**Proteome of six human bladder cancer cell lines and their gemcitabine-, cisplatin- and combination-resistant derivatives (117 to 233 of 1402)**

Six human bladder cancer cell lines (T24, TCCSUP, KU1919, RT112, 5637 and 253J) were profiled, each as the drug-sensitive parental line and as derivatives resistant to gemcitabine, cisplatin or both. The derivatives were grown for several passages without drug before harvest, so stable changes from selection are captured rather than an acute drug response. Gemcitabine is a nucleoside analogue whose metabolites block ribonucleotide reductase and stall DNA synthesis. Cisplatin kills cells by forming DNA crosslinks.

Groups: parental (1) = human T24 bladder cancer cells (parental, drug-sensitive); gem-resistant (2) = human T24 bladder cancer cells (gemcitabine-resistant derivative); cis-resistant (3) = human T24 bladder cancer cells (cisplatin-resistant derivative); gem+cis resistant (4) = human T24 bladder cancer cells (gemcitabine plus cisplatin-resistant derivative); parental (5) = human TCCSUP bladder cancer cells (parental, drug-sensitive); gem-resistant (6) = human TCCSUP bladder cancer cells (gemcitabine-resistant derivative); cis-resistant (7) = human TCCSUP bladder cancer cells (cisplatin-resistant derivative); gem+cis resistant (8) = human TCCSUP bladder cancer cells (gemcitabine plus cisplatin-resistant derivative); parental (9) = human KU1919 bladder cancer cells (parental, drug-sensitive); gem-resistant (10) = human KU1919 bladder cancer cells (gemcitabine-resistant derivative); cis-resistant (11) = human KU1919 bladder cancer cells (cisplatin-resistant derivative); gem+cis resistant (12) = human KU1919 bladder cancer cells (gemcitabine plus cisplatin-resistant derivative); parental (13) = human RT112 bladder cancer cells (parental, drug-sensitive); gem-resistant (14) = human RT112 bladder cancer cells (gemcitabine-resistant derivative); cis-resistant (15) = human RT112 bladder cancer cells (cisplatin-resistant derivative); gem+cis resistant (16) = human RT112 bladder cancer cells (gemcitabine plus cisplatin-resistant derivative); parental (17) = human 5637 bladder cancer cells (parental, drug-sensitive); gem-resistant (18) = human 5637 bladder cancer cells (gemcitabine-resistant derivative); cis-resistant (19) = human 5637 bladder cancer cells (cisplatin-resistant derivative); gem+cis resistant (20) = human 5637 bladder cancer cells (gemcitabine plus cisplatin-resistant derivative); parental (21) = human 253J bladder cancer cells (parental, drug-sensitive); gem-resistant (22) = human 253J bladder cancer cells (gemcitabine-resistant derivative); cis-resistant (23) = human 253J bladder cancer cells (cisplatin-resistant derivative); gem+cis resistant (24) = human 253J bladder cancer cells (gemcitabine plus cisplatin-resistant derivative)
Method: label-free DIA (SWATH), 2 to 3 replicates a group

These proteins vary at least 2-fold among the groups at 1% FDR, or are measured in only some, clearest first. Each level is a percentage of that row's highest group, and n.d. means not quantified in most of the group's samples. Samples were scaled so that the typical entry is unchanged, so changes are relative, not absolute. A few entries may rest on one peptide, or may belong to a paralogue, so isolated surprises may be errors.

symbol,parental (1),gem-resistant (2),cis-resistant (3),gem+cis resistant (4),parental (5),gem-resistant (6),cis-resistant (7),gem+cis resistant (8),parental (9),gem-resistant (10),cis-resistant (11),gem+cis resistant (12),parental (13),gem-resistant (14),cis-resistant (15),gem+cis resistant (16),parental (17),gem-resistant (18),cis-resistant (19),gem+cis resistant (20),parental (21),gem-resistant (22),cis-resistant (23),gem+cis resistant (24)
CSK,45,39,100,42,21,8,14,7,29,42,43,30,39,47,42,n.d.,13,17,7,7,29,18,19,18
ACAT2,100,44,35,55,33,90,53,42,11,6,12,11,34,37,29,30,27,40,22,17,9,12,8,9
F11R,n.d.,n.d.,n.d.,n.d.,n.d.,23,21,n.d.,44,48,39,44,7,6,6,8,53,92,48,100,n.d.,n.d.,n.d.,n.d.
PSPH,n.d.,n.d.,7,n.d.,8,28,8,8,n.d.,n.d.,n.d.,n.d.,6,4,n.d.,4,11,9,9,12,74,89,78,100
PUF60,17,22,36,30,42,25,37,45,32,50,33,55,57,53,60,41,85,80,91,100,14,11,18,18
L1RE1,15,n.d.,n.d.,9,18,8,n.d.,10,100,27,44,35,11,9,33,20,37,7,16,16,n.d.,n.d.,n.d.,n.d.
TRIM21,26,n.d.,16,n.d.,9,56,n.d.,n.d.,n.d.,89,3,64,n.d.,43,n.d.,8,n.d.,88,n.d.,100,4,13,n.d.,5
SRI,22,8,28,9,12,17,20,25,6,8,12,12,58,51,62,54,48,23,65,41,47,100,90,79
SQSTM1,44,29,40,22,62,100,45,44,7,18,14,18,22,26,15,36,37,22,35,39,59,48,66,25
NQO1,27,41,30,66,16,100,79,27,13,22,13,19,5,5,5,7,25,11,21,20,28,60,71,42
SUMF2,51,11,28,12,11,100,23,27,13,50,28,20,55,56,84,54,23,5,18,16,42,53,36,58
ETHE1,20,13,4,14,6,47,23,18,33,9,11,24,13,11,5,14,7,31,21,8,49,25,100,44
ATXN2L,100,60,72,67,20,39,47,45,58,59,52,61,23,22,29,25,34,11,21,18,11,10,9,10
FAH,23,23,17,26,5,n.d.,7,7,15,n.d.,n.d.,n.d.,9,n.d.,16,n.d.,11,18,9,6,47,79,100,93
PRELP,n.d.,n.d.,n.d.,n.d.,18,46,57,100,2,2,2,2,<1,2,1,3,n.d.,20,53,19,n.d.,n.d.,n.d.,n.d.
OTUD6B,35,37,46,52,28,28,45,42,37,53,74,69,100,72,66,62,90,47,79,80,21,11,11,9
DNPEP,43,50,27,100,24,28,16,12,14,14,23,19,93,54,79,69,19,66,76,88,22,21,18,30
HEXB,59,31,38,58,16,34,92,100,42,17,36,26,6,8,41,26,28,47,29,28,31,37,25,22
OAT,10,17,13,17,9,n.d.,n.d.,n.d.,25,4,9,4,71,61,100,87,4,8,8,9,20,11,9,13
GSR,14,19,24,23,52,59,78,70,9,10,21,21,36,44,90,54,25,21,16,19,74,100,95,80
LAMB3,18,12,n.d.,6,n.d.,n.d.,n.d.,n.d.,5,100,40,25,8,8,6,13,32,24,49,36,n.d.,n.d.,n.d.,n.d.
TGM2,54,54,44,62,n.d.,n.d.,n.d.,n.d.,23,18,45,12,n.d.,n.d.,n.d.,18,8,51,38,16,52,100,77,34
AK1,32,12,25,22,53,64,59,49,16,25,22,22,23,23,26,25,45,69,100,53,25,20,23,19
NAMPT,59,59,91,53,61,71,67,61,9,20,36,22,64,60,67,46,21,57,54,53,79,100,72,58
PHGDH,28,25,19,28,21,28,10,15,57,100,33,49,11,21,20,20,82,63,48,51,21,22,19,10
PSMG1,38,74,100,76,74,46,44,47,56,46,70,49,97,61,26,38,10,24,23,27,15,8,8,11
FAM91A1,30,26,32,35,23,17,31,35,54,43,50,38,55,66,100,56,60,74,66,72,16,17,11,18
SDF2L1,49,20,34,41,40,43,100,33,23,12,35,17,29,31,14,13,12,17,19,9,66,52,39,44
GSN,7,12,7,6,5,66,14,5,20,47,43,100,11,n.d.,17,20,27,26,57,21,24,15,11,18
JUP,19,8,n.d.,n.d.,n.d.,n.d.,n.d.,n.d.,37,45,31,48,29,26,44,58,70,76,100,52,n.d.,n.d.,n.d.,n.d.
ACOT7,59,50,42,44,32,72,63,14,46,51,48,82,37,46,38,57,51,100,40,35,15,23,31,25
VAT1,12,16,19,23,45,60,100,48,28,36,30,76,36,71,66,66,55,70,73,66,28,25,39,41
UBAP2,25,10,13,13,69,45,76,53,17,21,41,29,25,31,47,42,100,98,59,90,24,15,15,20
UPK1B,6,7,3,6,7,12,6,5,17,21,9,26,88,97,93,100,92,14,83,26,n.d.,11,n.d.,8
FLOT1,2,3,2,5,3,7,6,4,2,2,2,2,2,3,2,2,25,100,13,n.d.,4,4,2,2
PRPSAP1,51,74,100,59,59,60,89,59,18,16,36,22,16,18,13,15,58,97,82,66,24,17,n.d.,22
AK3,n.d.,8,9,10,6,4,4,25,79,79,100,67,6,13,21,13,9,17,14,16,n.d.,n.d.,n.d.,n.d.
PSAP,36,13,15,19,18,40,26,14,77,60,52,70,25,21,25,15,62,36,42,34,83,100,56,78
COL18A1,n.d.,15,14,7,19,4,10,6,n.d.,15,17,7,n.d.,n.d.,n.d.,n.d.,n.d.,n.d.,n.d.,n.d.,40,100,62,75
WARS1,31,26,17,22,21,71,52,71,17,16,12,14,19,13,24,21,59,100,63,70,22,18,30,29
CLIC4,41,67,69,45,26,100,50,23,33,40,22,48,22,22,6,5,32,47,24,20,34,35,17,20
PFN1,13,13,14,15,70,86,71,60,79,100,59,60,36,69,71,57,70,56,60,64,73,76,97,98
LAMA3,n.d.,n.d.,n.d.,n.d.,n.d.,n.d.,n.d.,n.d.,10,100,42,30,6,15,6,9,10,15,39,35,24,n.d.,n.d.,7
STAT2,n.d.,n.d.,n.d.,17,2,n.d.,n.d.,n.d.,4,n.d.,4,n.d.,n.d.,100,57,61,n.d.,n.d.,n.d.,n.d.,n.d.,n.d.,n.d.,n.d.
DDAH2,40,n.d.,13,15,6,35,28,5,n.d.,n.d.,37,73,13,12,16,n.d.,100,93,n.d.,n.d.,37,33,57,48
PRKAR2A,40,46,50,29,21,59,51,51,87,100,92,98,27,28,30,27,24,13,29,21,15,18,24,25
HDDC2,31,21,27,35,70,100,41,56,24,26,66,57,8,12,29,56,64,36,43,40,43,47,64,79
BAG2,7,18,18,11,100,51,75,88,14,15,16,29,n.d.,n.d.,n.d.,n.d.,23,n.d.,11,10,8,17,18,29
ACY1,8,12,n.d.,15,16,26,14,20,79,99,100,34,61,37,44,53,25,22,17,13,24,44,37,54
PML,36,18,47,34,32,38,41,29,22,52,33,21,18,23,13,18,66,55,12,11,45,61,100,51
SARS1,29,25,19,23,14,27,12,9,100,74,33,32,15,18,20,20,48,17,13,15,24,15,30,18
FAM162A,n.d.,5,n.d.,n.d.,8,4,19,11,n.d.,n.d.,n.d.,n.d.,2,n.d.,3,4,93,57,64,73,100,n.d.,n.d.,n.d.
CDH1,n.d.,n.d.,n.d.,n.d.,94,81,100,92,26,34,12,19,9,14,22,15,10,19,19,11,63,75,51,48
SNX3,9,10,8,9,85,90,93,82,86,65,75,73,53,93,100,n.d.,39,24,45,52,54,51,67,n.d.
ANXA1,26,22,23,14,45,40,49,47,20,49,47,49,44,60,53,67,54,45,50,34,49,91,94,100
PRDX5,34,27,38,27,22,41,20,22,40,31,24,31,35,50,69,83,42,33,33,49,51,81,80,100
P4HA1,90,97,42,82,43,66,45,34,34,58,57,87,100,85,47,60,31,15,15,34,8,19,13,9
AGRN,18,22,19,9,22,60,14,12,25,100,42,33,61,52,25,28,25,40,36,19,22,39,14,23
FBLIM1,10,10,12,n.d.,69,n.d.,73,42,32,41,90,61,12,n.d.,n.d.,n.d.,50,100,15,19,n.d.,n.d.,n.d.,n.d.
SNX2,79,42,67,53,24,43,29,10,100,69,78,68,37,47,37,40,39,60,56,46,61,61,66,49
ZNF428,80,82,100,89,82,91,63,63,27,12,7,15,31,35,50,32,51,59,24,35,40,52,51,61
GAPVD1,18,46,19,48,45,16,13,20,18,25,30,37,19,14,23,15,38,40,60,70,100,59,65,72
DNPH1,11,19,30,27,48,65,57,82,19,34,21,38,53,82,73,56,47,37,30,24,68,100,67,88
GLS,34,35,69,28,24,62,18,22,29,9,6,11,18,10,17,23,19,6,20,32,100,92,69,74
FLNB,64,39,44,38,16,76,39,36,46,73,54,86,61,54,46,63,54,60,64,63,67,63,100,62
SCP2,30,13,15,9,18,39,27,16,24,40,27,41,27,27,16,21,12,11,22,11,80,84,96,100
UTRN,13,14,8,8,6,16,10,10,30,46,32,32,n.d.,n.d.,n.d.,n.d.,n.d.,100,n.d.,n.d.,24,n.d.,n.d.,42
CNDP2,48,45,72,83,13,41,79,50,56,87,55,69,31,43,43,41,29,94,56,59,69,96,98,100
PLCB3,36,42,43,36,24,56,56,29,43,57,66,49,61,64,50,67,100,65,65,64,21,13,14,16
EEA1,35,22,24,12,49,51,29,37,18,23,22,18,68,100,76,62,7,7,15,14,39,44,50,70
ATP8B1,n.d.,4,2,n.d.,n.d.,n.d.,40,48,n.d.,100,n.d.,97,n.d.,n.d.,n.d.,n.d.,n.d.,n.d.,n.d.,n.d.,n.d.,n.d.,n.d.,n.d.
KYNU,n.d.,n.d.,n.d.,n.d.,100,36,18,n.d.,n.d.,n.d.,34,n.d.,19,22,59,49,37,87,52,13,23,n.d.,58,5
NFKB2,55,15,31,16,25,9,19,18,13,11,45,8,7,13,6,13,10,14,15,10,51,100,40,59
PPAT,17,31,32,56,12,9,11,14,81,34,100,43,35,12,39,13,15,8,20,25,19,18,22,22
PRPF6,91,76,70,94,42,33,30,42,92,100,83,71,69,62,98,73,27,13,43,44,37,22,33,39
PDLIM1,99,69,55,23,52,98,69,21,41,38,32,16,43,61,46,70,100,63,56,53,22,n.d.,97,n.d.
NAPRT,n.d.,n.d.,n.d.,n.d.,4,12,15,17,24,100,68,68,53,66,62,50,55,61,67,56,n.d.,n.d.,n.d.,n.d.
MRI1,54,61,43,85,100,46,38,41,19,n.d.,20,15,25,25,n.d.,21,7,15,12,19,27,30,30,53
G6PD,37,53,29,43,38,93,97,34,18,19,31,23,47,59,35,38,36,38,37,61,96,97,79,100
MVP,20,10,10,10,23,33,50,15,n.d.,n.d.,50,n.d.,n.d.,55,n.d.,n.d.,n.d.,n.d.,n.d.,n.d.,85,87,66,100
YBX3,100,54,70,33,21,20,16,24,31,27,13,24,41,37,58,45,39,5,22,19,15,21,19,8
SYNM,11,11,9,13,28,24,16,16,27,38,25,30,28,32,32,28,83,56,69,100,12,13,13,16
LACTB2,30,43,44,40,52,48,45,43,10,11,16,17,41,42,33,46,65,71,100,63,34,30,17,34
FHL2,19,18,24,17,34,100,39,31,56,49,61,55,11,11,11,16,35,28,29,38,36,68,50,42
UGDH,37,33,19,50,33,25,52,25,58,75,48,88,23,23,27,18,38,48,30,34,57,100,54,71
EXOSC6,64,60,78,72,86,60,83,100,41,45,43,36,84,90,95,95,46,15,23,17,23,40,63,37
SH3GLB2,34,47,66,65,96,94,100,85,9,18,30,24,52,61,52,45,72,75,26,35,26,40,42,29
AHNAK,79,81,78,62,31,65,75,41,51,51,28,32,62,59,79,100,30,11,38,51,32,67,29,36
ITGA2,14,33,n.d.,8,19,24,50,n.d.,100,70,85,80,13,8,10,24,6,28,9,18,35,11,n.d.,4
SUPT6H,21,n.d.,n.d.,10,92,74,73,67,84,100,60,98,17,18,14,23,12,23,24,n.d.,83,75,88,82
TBC1D4,2,4,n.d.,3,3,n.d.,n.d.,14,n.d.,n.d.,n.d.,n.d.,59,100,55,49,n.d.,7,11,8,n.d.,n.d.,n.d.,n.d.
S100A14,72,99,78,100,27,31,40,38,75,44,65,39,33,40,52,81,5,n.d.,8,16,18,61,36,56
IPO5,52,100,55,87,53,44,39,43,46,46,49,30,37,24,35,50,63,68,57,47,17,17,20,13
MSN,30,51,42,51,n.d.,100,n.d.,40,10,n.d.,23,7,7,19,18,9,39,17,n.d.,2,35,54,59,29
LAP3,29,33,35,52,31,40,44,47,34,32,35,45,70,100,38,41,23,16,25,25,14,16,17,27
PADI3,n.d.,n.d.,n.d.,n.d.,28,n.d.,n.d.,n.d.,29,20,43,43,32,62,15,27,n.d.,n.d.,n.d.,n.d.,7,n.d.,100,48
CORO1B,23,17,22,31,14,22,24,16,59,100,48,69,26,36,24,26,13,12,16,9,16,23,13,12
BLMH,49,97,92,100,31,51,32,44,29,35,24,26,78,42,42,48,24,23,29,16,88,69,66,62
TIAL1,9,6,6,5,10,13,10,9,82,100,77,81,25,29,25,n.d.,17,n.d.,14,18,n.d.,91,74,n.d.
NUDT5,12,13,20,16,100,62,87,75,36,34,22,32,41,33,28,27,37,43,51,37,38,41,41,41
SKIC3,16,16,16,15,7,9,8,7,13,18,19,16,n.d.,n.d.,n.d.,n.d.,84,100,81,41,14,n.d.,n.d.,11
CHID1,12,16,9,20,7,100,6,11,n.d.,n.d.,6,n.d.,8,n.d.,n.d.,8,n.d.,9,10,14,n.d.,n.d.,n.d.,n.d.
ACTA1,100,31,60,16,5,24,13,10,71,99,72,66,32,63,50,51,15,51,16,21,4,8,3,6
SRXN1,15,6,n.d.,8,42,69,29,15,n.d.,n.d.,n.d.,n.d.,19,6,6,n.d.,17,5,12,n.d.,n.d.,91,100,n.d.
AHNAK2,n.d.,n.d.,n.d.,n.d.,13,88,32,4,46,28,15,28,28,40,33,100,37,n.d.,n.d.,n.d.,34,24,24,25
EDC4,59,50,69,59,67,34,61,100,66,73,66,53,48,52,50,50,42,32,25,25,25,12,18,26
ZYX,62,66,71,55,32,51,56,47,100,81,77,50,11,9,11,8,27,11,26,16,29,79,65,23
SHMT1,19,20,21,23,23,28,18,18,9,8,13,10,54,100,57,55,24,42,29,24,15,22,n.d.,17
PDS5A,12,15,12,14,59,29,51,51,12,9,16,16,38,38,39,28,33,44,40,100,62,n.d.,40,49
TWF2,58,46,32,39,19,40,34,14,27,24,42,22,20,19,19,34,22,23,15,22,89,86,85,100
IDI1,56,27,36,35,33,100,57,70,21,17,27,28,49,40,40,73,65,18,28,41,17,10,7,8
SPARC,15,12,8,4,6,100,27,18,n.d.,n.d.,n.d.,n.d.,n.d.,n.d.,n.d.,n.d.,n.d.,n.d.,n.d.,n.d.,44,11,26,23
CSNK2B,20,14,16,16,52,55,81,70,9,12,9,11,16,15,19,15,65,100,44,36,17,30,27,27
COPZ1,24,20,13,21,55,54,76,60,58,52,48,45,50,48,31,43,100,78,79,66,18,28,19,20
PSMB9,n.d.,n.d.,n.d.,n.d.,39,41,58,34,n.d.,n.d.,9,n.d.,6,n.d.,n.d.,n.d.,n.d.,17,17,15,36,39,100,59
ACTR1A,35,46,45,50,5,7,14,n.d.,9,8,17,11,72,63,81,100,13,45,29,19,67,46,27,44
RABGGTA,92,48,33,58,41,28,32,47,18,10,33,14,42,42,50,26,53,100,49,76,16,13,12,16